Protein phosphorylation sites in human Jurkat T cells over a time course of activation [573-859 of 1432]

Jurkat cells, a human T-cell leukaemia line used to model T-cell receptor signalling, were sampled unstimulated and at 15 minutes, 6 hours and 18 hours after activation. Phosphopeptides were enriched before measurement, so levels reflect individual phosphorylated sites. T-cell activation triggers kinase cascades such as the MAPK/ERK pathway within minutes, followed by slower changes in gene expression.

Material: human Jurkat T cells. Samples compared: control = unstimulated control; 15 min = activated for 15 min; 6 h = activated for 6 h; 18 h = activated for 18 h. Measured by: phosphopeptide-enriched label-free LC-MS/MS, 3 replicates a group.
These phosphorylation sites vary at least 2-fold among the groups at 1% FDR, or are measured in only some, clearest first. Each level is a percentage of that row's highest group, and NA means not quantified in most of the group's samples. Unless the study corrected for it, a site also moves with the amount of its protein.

SKP2 S75 [Q13309]  control = 100, 15 min = 58, 6 h = 38, 18 h = 28
INPP5J S914 [Q15735]  control = 100, 15 min = 36, 6 h = 39, 18 h = 33
PFKP S386 [Q01813]  control = 100, 15 min = 60, 6 h = 38, 18 h = 71
FHIP2A S617 [Q5W0V3]  control = 37, 15 min = 26, 6 h = 35, 18 h = 100
FRYL S1978 [O94915]  control = 24, 15 min = 27, 6 h = 100, 18 h = 35
EPB41 S149 [P11171]  control = 21, 15 min = 44, 6 h = 100, 18 h = 23
STIM1 S521 [Q13586]  control = 28, 15 min = 33, 6 h = 100, 18 h = 95
BUD13 S197 and/or S201 [Q9BRD0]  control = 41, 15 min = 30, 6 h = 100, 18 h = 34
CRTC3 S329 [Q6UUV7]  control = 100, 15 min = 74, 6 h = 71, 18 h = 38
ADGB T1333 [Q8N7X0]  control = 100, 15 min = 30, 6 h = 49, 18 h = 67
SATB1 S47 [Q01826]  control = 43, 15 min = 37, 6 h = 100, 18 h = 29
EPS15 S814 [P42566]  control = 45, 15 min = 82, 6 h = 38, 18 h = 100
LASP1 S146 [Q14847]  control = 39, 15 min = 31, 6 h = 30, 18 h = 100
PPP1CA T320 [P62136]  control = 39, 15 min = 34, 6 h = 34, 18 h = 100
SRRM2 S1124 [Q9UQ35]  control = 38, 15 min = 100, 6 h = 83, 18 h = 57
TPR S2155 [P12270]  control = 46, 15 min = 100, 6 h = 37, 18 h = 40
DDA1 S95 [Q9BW61]  control = 27, 15 min = 100, 6 h = 86, 18 h = 69
TRRAP S2051 [Q9Y4A5]  control = 36, 15 min = 100, 6 h = 24, 18 h = NA
RBBP6 S1179 [Q7Z6E9]  control = 29, 15 min = 40, 6 h = 100, 18 h = 50
UBE2J1 S266 [Q9Y385]  control = 38, 15 min = 50, 6 h = 69, 18 h = 100
VAPA S214 [Q9P0L0]  control = 33, 15 min = 100, 6 h = 76, 18 h = 59
SRRM2 T2289 [Q9UQ35]  control = 88, 15 min = 100, 6 h = 38, 18 h = 60
SRFBP1 S264 [Q8NEF9]  control = 100, 15 min = 83, 6 h = 33, 18 h = 99
RCSD1 S216 [Q6JBY9]  control = 42, 15 min = 52, 6 h = 62, 18 h = 100
CENPF S3079 [P49454]  control = 39, 15 min = 98, 6 h = 100, 18 h = 59
MSN S407 [P26038]  control = 89, 15 min = 42, 6 h = 34, 18 h = 100
KLC1 S524 [Q07866]  control = 100, 15 min = 60, 6 h = 34, 18 h = 32
TMX2 S288 [Q9Y320]  control = 86, 15 min = 100, 6 h = 38, 18 h = 75
SLAIN2 S391 [Q9P270]  control = 48, 15 min = 38, 6 h = 45, 18 h = 100
ACLY S481 [P53396]  control = 35, 15 min = 66, 6 h = 100, 18 h = 84
PCBP1 S173 [Q15365]  control = 29, 15 min = 61, 6 h = 100, 18 h = 68
SLC23A2 S78 [Q9UGH3]  control = 27, 15 min = 100, 6 h = 70, 18 h = NA
IWS1 S377 [Q96ST2]  control = 30, 15 min = 65, 6 h = 100, 18 h = 44
WDR44 S262 [Q5JSH3]  control = 100, 15 min = 79, 6 h = 32, 18 h = 69
SRRM2 T2738 and/or S2740 [Q9UQ35]  control = 26, 15 min = 52, 6 h = 100, 18 h = 50
LARP1 S1040 [Q6PKG0]  control = 28, 15 min = NA, 6 h = 25, 18 h = 100
FLNA S2152 [P21333]  control = 42, 15 min = 62, 6 h = 36, 18 h = 100
RTF1 S650 [Q92541]  control = 100, 15 min = 62, 6 h = 32, 18 h = 40
SLK S779 [Q9H2G2]  control = 100, 15 min = 79, 6 h = 35, 18 h = 83
ARGLU1 S56 [Q9NWB6]  control = 28, 15 min = 36, 6 h = 100, 18 h = 57
NOLC1 T597 [Q14978]  control = 100, 15 min = NA, 6 h = 83, 18 h = 23
MYEF2 S17 [Q9P2K5]  control = 42, 15 min = 43, 6 h = 100, 18 h = 40
ADD1 S12 [P35611]  control = 33, 15 min = 95, 6 h = 95, 18 h = 100
KIF23 S902 [Q02241]  control = 40, 15 min = 58, 6 h = 92, 18 h = 100
ARHGEF7 S257 [Q14155]  control = 51, 15 min = 38, 6 h = 100, 18 h = 96
EIF4E2 S13 [O60573]  control = 71, 15 min = 100, 6 h = 33, 18 h = 72
ZC3H13 S1014 [Q5T200]  control = 100, 15 min = 60, 6 h = 31, 18 h = 38
ZFYVE16 S946 [Q7Z3T8]  control = 100, 15 min = 88, 6 h = 72, 18 h = 42
TMSB4X S2 [P62328]  control = 35, 15 min = 78, 6 h = 59, 18 h = 100
NRDC S94 [O43847]  control = 49, 15 min = 42, 6 h = 64, 18 h = 100
PRRC2C S1249 [Q9Y520]  control = 100, 15 min = 25, 6 h = 47, 18 h = 70
CDK12 S423 [Q9NYV4]  control = 100, 15 min = 74, 6 h = 37, 18 h = 68
FBL S124 [P22087]  control = 33, 15 min = 54, 6 h = 94, 18 h = 100
INCENP S314 [Q9NQS7]  control = 32, 15 min = 37, 6 h = 100, 18 h = NA
SPN S336 [P16150]  control = 42, 15 min = 100, 6 h = 41, 18 h = 98
PTPN7 S143 [P35236]  control = 29, 15 min = 82, 6 h = 100, 18 h = 49
TPD52L2 S12 [O43399]  control = 28, 15 min = 70, 6 h = 85, 18 h = 100
SENP3 S307 [Q9H4L4]  control = 65, 15 min = 72, 6 h = 27, 18 h = 100
MIER2 S11 [Q8N344]  control = 48, 15 min = 45, 6 h = 100, 18 h = 36
AEBP2 S141 [Q6ZN18]  control = NA, 15 min = NA, 6 h = 100, 18 h = 28
CHAMP1 S308 [Q96JM3]  control = 35, 15 min = 38, 6 h = 100, 18 h = 38
EIF4A3 S12 [P38919]  control = 39, 15 min = 57, 6 h = 100, 18 h = 87
SMARCAD1 S79 [Q9H4L7]  control = 42, 15 min = 56, 6 h = 35, 18 h = 100
SSH2 S784 [Q76I76]  control = 25, 15 min = 28, 6 h = 38, 18 h = 100
NOP58 S514 [Q9Y2X3]  control = 80, 15 min = 100, 6 h = 37, 18 h = 76
UBAP2L S859 [Q14157]  control = 100, 15 min = 91, 6 h = 78, 18 h = 42
SRRM2 S486 [Q9UQ35]  control = 44, 15 min = 39, 6 h = 100, 18 h = 30
OSBP S190 and/or S193 [P22059]  control = 35, 15 min = 89, 6 h = 100, 18 h = 68
ZC3HC1 S370 [Q86WB0]  control = 33, 15 min = 100, 6 h = 68, 18 h = 64
KDM3B S798 [Q7LBC6]  control = 38, 15 min = 100, 6 h = 41, 18 h = 35
PRKCQ S323 [Q04759]  control = NA, 15 min = 100, 6 h = 29, 18 h = 47
COIL T122 [P38432]  control = 93, 15 min = 76, 6 h = 41, 18 h = 100
VPS50 S559 [Q96JG6]  control = 100, 15 min = 82, 6 h = 22, 18 h = 64
PPIG S251 [Q13427]  control = 29, 15 min = NA, 6 h = 100, 18 h = NA
NOLC1 S563 [Q14978]  control = 80, 15 min = 100, 6 h = 27, 18 h = 91
PAICS S27 [P22234]  control = 100, 15 min = 62, 6 h = 38, 18 h = 71
SRSF8 S161 [Q9BRL6]  control = 25, 15 min = 35, 6 h = 100, 18 h = 34
CAMSAP1 S1080 [Q5T5Y3]  control = 38, 15 min = 80, 6 h = 64, 18 h = 100
PPIG S397 [Q13427]  control = 65, 15 min = 70, 6 h = 31, 18 h = 100
SKA3 S119 [Q8IX90]  control = 23, 15 min = 23, 6 h = 100, 18 h = 55
LIG1 T233 [P18858]  control = 100, 15 min = 46, 6 h = 34, 18 h = 83
WIZ S1006 [O95785]  control = NA, 15 min = 31, 6 h = 100, 18 h = 33
HIRIP3 S289 and/or S291 [Q9BW71]  control = 100, 15 min = 86, 6 h = 34, 18 h = 86
PPP1R10 S313 [Q96QC0]  control = 41, 15 min = 81, 6 h = 100, 18 h = 72
LYSMD1 S23 [Q96S90]  control = 100, 15 min = 60, 6 h = NA, 18 h = 37
CCAR2 S124 [Q8N163]  control = 70, 15 min = 100, 6 h = 34, 18 h = 55
PDCD4 S457 [Q53EL6]  control = 49, 15 min = 100, 6 h = 30, 18 h = 61
PPHLN1 S172 [Q8NEY8]  control = 100, 15 min = 89, 6 h = 23, 18 h = 98
SNX17 S440 [Q15036]  control = 77, 15 min = 100, 6 h = 38, 18 h = 68
CDCA3 S94 [Q99618]  control = 100, 15 min = 61, 6 h = 40, 18 h = 43
SGTB S297 [Q96EQ0]  control = 32, 15 min = 100, 6 h = 53, 18 h = 40
NUDC T108 [Q9Y266]  control = 100, 15 min = 75, 6 h = 36, 18 h = 47
ARHGEF2 S151 [Q92974]  control = 100, 15 min = 61, 6 h = 41, 18 h = 75
STIM1 S575 [Q13586]  control = 47, 15 min = 87, 6 h = 40, 18 h = 100
SLBP S182 [Q14493]  control = 41, 15 min = 37, 6 h = 100, 18 h = 48
HNRNPM S633 [P52272]  control = 82, 15 min = 51, 6 h = 33, 18 h = 100
OSBPL8 S65 [Q9BZF1]  control = 47, 15 min = 37, 6 h = 100, 18 h = 85
CDK11A S265 [Q9UQ88]  control = 83, 15 min = 84, 6 h = 38, 18 h = 100
NAP1L4 S125 [Q99733]  control = 100, 15 min = 81, 6 h = 39, 18 h = 78
NUP98 S623 [P52948]  control = 45, 15 min = 95, 6 h = 100, 18 h = 87
UIMC1 S101 [Q96RL1]  control = 34, 15 min = 59, 6 h = 100, 18 h = 57
TEX14 S168 [Q8IWB6]  control = NA, 15 min = 49, 6 h = 27, 18 h = 100
RB1 T821 [P06400]  control = 42, 15 min = 84, 6 h = 100, 18 h = 80
AMPD2 S136 [Q01433]  control = 100, 15 min = 84, 6 h = 62, 18 h = 40
KNL1 S1076 [Q8NG31]  control = 36, 15 min = 100, 6 h = 77, 18 h = 51
TBC1D15 S70 [Q8TC07]  control = 71, 15 min = 83, 6 h = 33, 18 h = 100
COG7 S506 [P83436]  control = NA, 15 min = 24, 6 h = 74, 18 h = 100
COPE S99 [O14579]  control = NA, 15 min = NA, 6 h = 30, 18 h = 100
SRRM2 S837 [Q9UQ35]  control = 100, 15 min = 59, 6 h = NA, 18 h = 32
MARCKSL1 S36 [P49006]  control = 100, 15 min = 35, 6 h = 47, 18 h = 37
WIZ S996 [O95785]  control = 35, 15 min = 55, 6 h = 100, 18 h = 43
SRSF8 S153 and/or S158 [Q9BRL6]  control = 27, 15 min = 43, 6 h = 100, 18 h = 37
PLEKHA7 S612 [Q6IQ23]  control = 100, 15 min = 56, 6 h = 52, 18 h = 37
REPS1 S562 [Q96D71]  control = 25, 15 min = 59, 6 h = 100, 18 h = 48
DENR S73 [O43583]  control = 100, 15 min = 87, 6 h = 31, 18 h = 76
AKT1S1 S183 [Q96B36]  control = 63, 15 min = 33, 6 h = 51, 18 h = 100
NUP153 S333 [P49790]  control = 26, 15 min = 100, 6 h = 56, 18 h = NA
SPEN S1268 [Q96T58]  control = 35, 15 min = 79, 6 h = 100, 18 h = 51
INTS13 S626 [Q9NVM9]  control = 93, 15 min = 94, 6 h = 33, 18 h = 100
NUCKS1 T179 [Q9H1E3]  control = 73, 15 min = 40, 6 h = 100, 18 h = 56
AKAP11 S444 [Q9UKA4]  control = 100, 15 min = 57, 6 h = 35, 18 h = 49
RB1 S795 [P06400]  control = 100, 15 min = 69, 6 h = 42, 18 h = 56
USP10 S365 [Q14694]  control = 69, 15 min = 61, 6 h = 32, 18 h = 100
RANBP2 S2251 [P49792]  control = NA, 15 min = 38, 6 h = 8, 18 h = 100
C2orf49 S189 [Q9BVC5]  control = 43, 15 min = 98, 6 h = 100, 18 h = 63
HNRNPD S83 [Q14103]  control = 89, 15 min = 91, 6 h = 30, 18 h = 100
CBFA2T2 S551 [O43439]  control = 100, 15 min = 46, 6 h = 52, 18 h = 28
TCOF1 S1228 [Q13428]  control = 100, 15 min = 98, 6 h = 41, 18 h = 76
G3BP1 S149 [Q13283]  control = 59, 15 min = 77, 6 h = 37, 18 h = 100
SVIL S245 [O95425]  control = 35, 15 min = 62, 6 h = 100, 18 h = 46
MDC1 S495 and/or S498 [Q14676]  control = 34, 15 min = 37, 6 h = 100, 18 h = 35
MARCKSL1 S93 [P49006]  control = 26, 15 min = NA, 6 h = 100, 18 h = NA
SUN2 S12 [Q9UH99]  control = 34, 15 min = 89, 6 h = 100, 18 h = 65
ITGB1 T777 [P05556]  control = 40, 15 min = 55, 6 h = 72, 18 h = 100
HTATSF1 S387 [O43719]  control = 100, 15 min = 55, 6 h = 39, 18 h = 72
PHC3 T609 and/or S616 [Q8NDX5]  control = 32, 15 min = 100, 6 h = NA, 18 h = 78
KIF23 T913 [Q02241]  control = 35, 15 min = 55, 6 h = 73, 18 h = 100
MAP7D1 S70 [Q3KQU3]  control = 28, 15 min = 27, 6 h = 100, 18 h = 38
FN1 S2475 [P02751]  control = 40, 15 min = 100, 6 h = 74, 18 h = 63
SRRM1 S294 [Q8IYB3]  control = 100, 15 min = 75, 6 h = 34, 18 h = 61
EIF2B5 S544 [Q13144]  control = 35, 15 min = 89, 6 h = 84, 18 h = 100
NOTCH4 S125 and/or S128 [Q99466]  control = 100, 15 min = 69, 6 h = 24, 18 h = 65
RRP1B T728 [Q14684]  control = NA, 15 min = 71, 6 h = 100, 18 h = 32
MDC1 T455 [Q14676]  control = 28, 15 min = 42, 6 h = 100, 18 h = 41
KMT2D S654 [O14686]  control = 100, 15 min = 85, 6 h = 33, 18 h = 97
UTP18 S210 [Q9Y5J1]  control = 37, 15 min = 50, 6 h = 100, 18 h = 36
CHAMP1 S452 [Q96JM3]  control = 49, 15 min = 62, 6 h = 100, 18 h = 41
VPS26B S304 [Q4G0F5]  control = 30, 15 min = 100, 6 h = 70, 18 h = 29
ZNF316 S112 [A6NFI3]  control = 100, 15 min = 53, 6 h = 39, 18 h = 48
FXR1 S420 [P51114]  control = 100, 15 min = 73, 6 h = 40, 18 h = 69
ANAPC1 S688 [Q9H1A4]  control = 43, 15 min = 71, 6 h = 94, 18 h = 100
EEF1D S133 [P29692]  control = 36, 15 min = 100, 6 h = 88, 18 h = 66
BCL11B S497 [Q9C0K0]  control = 52, 15 min = 95, 6 h = 100, 18 h = 33
UPF1 S1127 [Q92900]  control = 88, 15 min = 55, 6 h = 35, 18 h = 100
DDX3X S82 [O00571]  control = 100, 15 min = 59, 6 h = 39, 18 h = 40
MAP4K4 S715 [O95819]  control = NA, 15 min = 27, 6 h = 100, 18 h = 60
ANO6 S909 [Q4KMQ2]  control = NA, 15 min = 41, 6 h = 100, 18 h = 31
WDR44 S403 [Q5JSH3]  control = 100, 15 min = 76, 6 h = 36, 18 h = 87
SLC1A4 S521 [P43007]  control = 100, 15 min = 85, 6 h = 32, 18 h = NA
TNRC6A S337 [Q8NDV7]  control = 68, 15 min = 100, 6 h = 51, 18 h = 36
PTPN7 T66 [P35236]  control = 35, 15 min = 100, 6 h = 84, 18 h = 67
BORCS7 S45 [Q96B45]  control = 100, 15 min = 71, 6 h = 57, 18 h = 44
SUPT16H S650 [Q9Y5B9]  control = NA, 15 min = 38, 6 h = 66, 18 h = 100
PPP2R5D S573 [Q14738]  control = 60, 15 min = 72, 6 h = 37, 18 h = 100
BCL11B S488 [Q9C0K0]  control = NA, 15 min = NA, 6 h = 100, 18 h = 27
CHD4 T517 [Q14839]  control = 31, 15 min = 46, 6 h = 100, 18 h = NA
PKM S37 [P14618]  control = 54, 15 min = 46, 6 h = 45, 18 h = 100
MYH9 S1943 [P35579]  control = 100, 15 min = 60, 6 h = 37, 18 h = 75
WIZ S1017 [O95785]  control = 32, 15 min = 39, 6 h = 100, 18 h = 32
MCM4 S3 [P33991]  control = 100, 15 min = 30, 6 h = 47, 18 h = 50
HNRNPM S481 [P52272]  control = 100, 15 min = 72, 6 h = 37, 18 h = NA
H1-5 S18 [P16401]  control = 42, 15 min = 40, 6 h = 100, 18 h = 54
PKM S249 [P14618]  control = NA, 15 min = 31, 6 h = NA, 18 h = 100
MAP7D1 S125 [Q3KQU3]  control = 30, 15 min = 31, 6 h = 100, 18 h = NA
SH2D3C S440 [Q8N5H7]  control = NA, 15 min = NA, 6 h = 37, 18 h = 100
CENPN S282 [Q96H22]  control = 67, 15 min = 100, 6 h = 36, 18 h = 79
DNAJC2 S47 [Q99543]  control = 100, 15 min = 92, 6 h = 44, 18 h = 79
SLC23A2 S81 [Q9UGH3]  control = 27, 15 min = 100, 6 h = 70, 18 h = NA
CLNS1A S102 [P54105]  control = 100, 15 min = 88, 6 h = 39, 18 h = 77
LBR S59 [Q14739]  control = 29, 15 min = 100, 6 h = 77, 18 h = 75
CHAMP1 S416 [Q96JM3]  control = 37, 15 min = 53, 6 h = 61, 18 h = 100
RABL6 S596 and/or T599 [Q3YEC7]  control = 100, 15 min = 79, 6 h = 44, 18 h = 72
HCFC1 S666 [P51610]  control = 92, 15 min = 100, 6 h = 41, 18 h = 60
HIRIP3 S530 [Q9BW71]  control = 31, 15 min = 76, 6 h = 100, 18 h = 64
SLC66A2 S110 [Q8N2U9]  control = 34, 15 min = NA, 6 h = 91, 18 h = 100
RBL1 S749 and/or S762 [P28749]  control = 68, 15 min = 44, 6 h = 100, 18 h = 39
CCT6A S205 [P40227]  control = 100, 15 min = 75, 6 h = 42, 18 h = 94
RAB11FIP1 S202 [Q6WKZ4]  control = 43, 15 min = 44, 6 h = 100, 18 h = 44
CDR2 S145 [Q01850]  control = NA, 15 min = 29, 6 h = 100, 18 h = NA
THOC1 S560 [Q96FV9]  control = 80, 15 min = 77, 6 h = 37, 18 h = 100
RFX7 T988 [Q2KHR2]  control = 100, 15 min = 94, 6 h = 40, 18 h = 87
RABEP1 S410 [Q15276]  control = 100, 15 min = 73, 6 h = 42, 18 h = 64
HNRNPC S241 [P07910]  control = 43, 15 min = 85, 6 h = 35, 18 h = 100
MTOR S1261 [P42345]  control = 100, 15 min = 76, 6 h = 34, 18 h = 98
SRRM2 S2132 [Q9UQ35]  control = 44, 15 min = 100, 6 h = 55, 18 h = 47
TBC1D1 S627 [Q86TI0]  control = 94, 15 min = 100, 6 h = 35, 18 h = 75
AP3B2 S272 [Q13367]  control = 100, 15 min = 69, 6 h = 35, 18 h = 80
AEBP2 S24 [Q6ZN18]  control = 28, 15 min = 38, 6 h = 100, 18 h = 81
BOD1L1 S800 [Q8NFC6]  control = 56, 15 min = 100, 6 h = 31, 18 h = NA
RB1 S788 [P06400]  control = 100, 15 min = 70, 6 h = 44, 18 h = 58
SRPK2 S494 [P78362]  control = 57, 15 min = 89, 6 h = 100, 18 h = 45
ATAD2 S342 [Q6PL18]  control = 27, 15 min = 51, 6 h = 100, 18 h = 33
ATRX S1348 and/or S1352 [P46100]  control = 38, 15 min = 45, 6 h = 100, 18 h = 32
ATXN2L S594 [Q8WWM7]  control = NA, 15 min = 43, 6 h = 100, 18 h = 74
EXOSC9 S306 [Q06265]  control = 100, 15 min = 90, 6 h = 44, 18 h = 85
NOP2 S786 [P46087]  control = 47, 15 min = 47, 6 h = 100, 18 h = 60
SSRP1 S659 [Q08945]  control = 54, 15 min = 44, 6 h = 53, 18 h = 100
PGRMC1 S181 [O00264]  control = 94, 15 min = 79, 6 h = 41, 18 h = 100
THRAP3 S743 and/or S747 [Q9Y2W1]  control = NA, 15 min = 29, 6 h = NA, 18 h = 100
ZNF148 S412 [Q9UQR1]  control = NA, 15 min = 51, 6 h = 100, 18 h = 36
SEC62 S117 [Q99442]  control = 100, 15 min = 50, 6 h = 81, 18 h = 38
FOXK2 T13 [Q01167]  control = 100, 15 min = 76, 6 h = 71, 18 h = 36
SLC2A1 S226 [P11166]  control = 28, 15 min = 100, 6 h = 100, 18 h = 68
SEPTIN1 S211 [Q8WYJ6]  control = 100, 15 min = 56, 6 h = 35, 18 h = 65
SYAP1 T248 [Q96A49]  control = 100, 15 min = 82, 6 h = 45, 18 h = 96
NUMA1 S1769 [Q14980]  control = 100, 15 min = 32, 6 h = NA, 18 h = NA
HDAC2 S394 [Q92769]  control = NA, 15 min = 82, 6 h = 100, 18 h = 43
PPA2 S317 [Q9H2U2]  control = 92, 15 min = 73, 6 h = 44, 18 h = 100
DNAJC2 S49 [Q99543]  control = 100, 15 min = 93, 6 h = 43, 18 h = 83
AHCTF1 S1142 [Q8WYP5]  control = 50, 15 min = 98, 6 h = 43, 18 h = 100
RAVER1 T463 [Q8IY67]  control = 36, 15 min = 68, 6 h = 52, 18 h = 100
ZC3H18 S46 [Q86VM9]  control = 88, 15 min = 96, 6 h = 44, 18 h = 100
MPRIP S224 [Q6WCQ1]  control = 34, 15 min = 75, 6 h = 100, 18 h = 88
JPT1 S92 [Q9UK76]  control = 100, 15 min = NA, 6 h = 32, 18 h = NA
SCRIB S1378 [Q14160]  control = 61, 15 min = 38, 6 h = NA, 18 h = 100
NACC2 S51 [Q96BF6]  control = 100, 15 min = 38, 6 h = NA, 18 h = 35
HMGA1 S9 [P17096]  control = 29, 15 min = 38, 6 h = 100, 18 h = 60
ATG13 S361 [O75143]  control = 100, 15 min = 64, 6 h = 39, 18 h = 78
SLAIN2 S413 [Q9P270]  control = 61, 15 min = 41, 6 h = 66, 18 h = 100
MKI67 S357 [P46013]  control = 51, 15 min = 71, 6 h = 100, 18 h = 35
ABI1 S183 [Q8IZP0]  control = 36, 15 min = 76, 6 h = 85, 18 h = 100
EDC4 S729 [Q6P2E9]  control = NA, 15 min = 26, 6 h = NA, 18 h = 100
MIER1 S483 and/or S488 [Q8N108]  control = 87, 15 min = 100, 6 h = 35, 18 h = 57
PRKAR2A S78 and/or S80 [P13861]  control = 100, 15 min = 91, 6 h = 46, 18 h = 84
LASP1 T104 [Q14847]  control = 62, 15 min = 40, 6 h = 42, 18 h = 100
ARHGEF7 S694 [Q14155]  control = NA, 15 min = 100, 6 h = 61, 18 h = 35
THRAP3 S928 [Q9Y2W1]  control = 70, 15 min = 93, 6 h = 41, 18 h = 100
CLINT1 S227 [Q14677]  control = 61, 15 min = 69, 6 h = 29, 18 h = 100
EVL S345 [Q9UI08]  control = NA, 15 min = 33, 6 h = 100, 18 h = 64
AHDC1 S1399 [Q5TGY3]  control = 30, 15 min = 100, 6 h = 60, 18 h = 71
HNRNPH1 S104 [P31943]  control = 46, 15 min = 55, 6 h = 100, 18 h = 90
NUCKS1 S54 [Q9H1E3]  control = 29, 15 min = 100, 6 h = 52, 18 h = 83
LIMA1 S490 [Q9UHB6]  control = 42, 15 min = 69, 6 h = 94, 18 h = 100
PML S518 [P29590]  control = 40, 15 min = 51, 6 h = 100, 18 h = 41
MAP4 S941 [P27816]  control = 68, 15 min = 40, 6 h = 100, 18 h = 87
SNAP23 S110 [O00161]  control = 46, 15 min = 56, 6 h = 100, 18 h = 84
ENSA S108 [O43768]  control = 20, 15 min = 34, 6 h = NA, 18 h = 100
ZFYVE16 S939 [Q7Z3T8]  control = NA, 15 min = 100, 6 h = 74, 18 h = 36
VPS13C S737 [Q709C8]  control = NA, 15 min = 100, 6 h = 63, 18 h = 32
AKAP11 S1337 [Q9UKA4]  control = 100, 15 min = 86, 6 h = 33, 18 h = NA
XRCC6 S520 [P12956]  control = 34, 15 min = NA, 6 h = 50, 18 h = 100
IRF3 S173 [Q14653]  control = 37, 15 min = 72, 6 h = 41, 18 h = 100
NUP153 S343 [P49790]  control = 75, 15 min = 70, 6 h = 41, 18 h = 100
HTATSF1 S721 [O43719]  control = 84, 15 min = 77, 6 h = 47, 18 h = 100
CLK1 S140 [P49759]  control = 43, 15 min = 49, 6 h = 100, 18 h = 65
NOLC1 S623 [Q14978]  control = 41, 15 min = 58, 6 h = 100, 18 h = 39
TRIM11 S85 [Q96F44]  control = 89, 15 min = 85, 6 h = 41, 18 h = 100
YBX1 S174 [P67809]  control = 100, 15 min = 58, 6 h = 34, 18 h = 56
FAM169A S636 [Q9Y6X4]  control = 46, 15 min = 70, 6 h = 100, 18 h = 51
TOP1MT T472 [Q969P6]  control = 100, 15 min = 48, 6 h = 75, 18 h = 44
BAZ1B S347 [Q9UIG0]  control = NA, 15 min = 63, 6 h = 100, 18 h = 49
POLR1F S304 [Q3B726]  control = 64, 15 min = 29, 6 h = 73, 18 h = 100
MAP1A S319 [P78559]  control = 58, 15 min = 33, 6 h = 100, 18 h = 35
CDK11A S271 [Q9UQ88]  control = 81, 15 min = 72, 6 h = 44, 18 h = 100
ARK2N S69 [Q96B23]  control = 62, 15 min = 100, 6 h = 40, 18 h = 60
MARK2 S456 [Q7KZI7]  control = 79, 15 min = 44, 6 h = 41, 18 h = 100
SQSTM1 S272 [Q13501]  control = 34, 15 min = 36, 6 h = 58, 18 h = 100
CHAMP1 S319 [Q96JM3]  control = 40, 15 min = 42, 6 h = 100, 18 h = 42
HTATSF1 S616 [O43719]  control = 100, 15 min = 78, 6 h = 38, 18 h = 77
BAG3 S377 [O95817]  control = 40, 15 min = 87, 6 h = 100, 18 h = 91
HMGN2 S29 [P05204]  control = 100, 15 min = 62, 6 h = NA, 18 h = 29
DPYSL2 T509 [Q16555]  control = 100, 15 min = 65, 6 h = 38, 18 h = 70
U2SURP S67 [O15042]  control = 100, 15 min = 56, 6 h = 65, 18 h = 44
CLASP2 S313 [O75122]  control = 100, 15 min = 77, 6 h = 33, 18 h = 90
ARFIP1 S132 [P53367]  control = 34, 15 min = 79, 6 h = 62, 18 h = 100
STIM2 S626 [Q9P246]  control = 48, 15 min = 37, 6 h = 53, 18 h = 100
THRAP3 S377 [Q9Y2W1]  control = 44, 15 min = 100, 6 h = 65, 18 h = 79
DIDO1 S1456 [Q9BTC0]  control = 45, 15 min = 100, 6 h = 82, 18 h = 54
MYBBP1A S1163 [Q9BQG0]  control = 38, 15 min = 50, 6 h = 100, 18 h = 63
RCHY1 S257 [Q96PM5]  control = 42, 15 min = 81, 6 h = 80, 18 h = 100
PRKAR1A S83 [P10644]  control = 97, 15 min = 81, 6 h = 42, 18 h = 100
AMOTL1 S793 [Q8IY63]  control = 100, 15 min = 58, 6 h = 40, 18 h = 38
HLTF S397 and/or S398 and/or S400 [Q14527]  control = 41, 15 min = 47, 6 h = 100, 18 h = 50
SELPLG S389 [Q14242]  control = 56, 15 min = 100, 6 h = 58, 18 h = 29
ABL2 S936 [P42684]  control = 38, 15 min = 93, 6 h = 60, 18 h = 100
ELAVL1 S202 [Q15717]  control = 69, 15 min = 50, 6 h = 46, 18 h = 100
SMARCC1 T398 [Q92922]  control = 86, 15 min = 32, 6 h = 100, 18 h = 32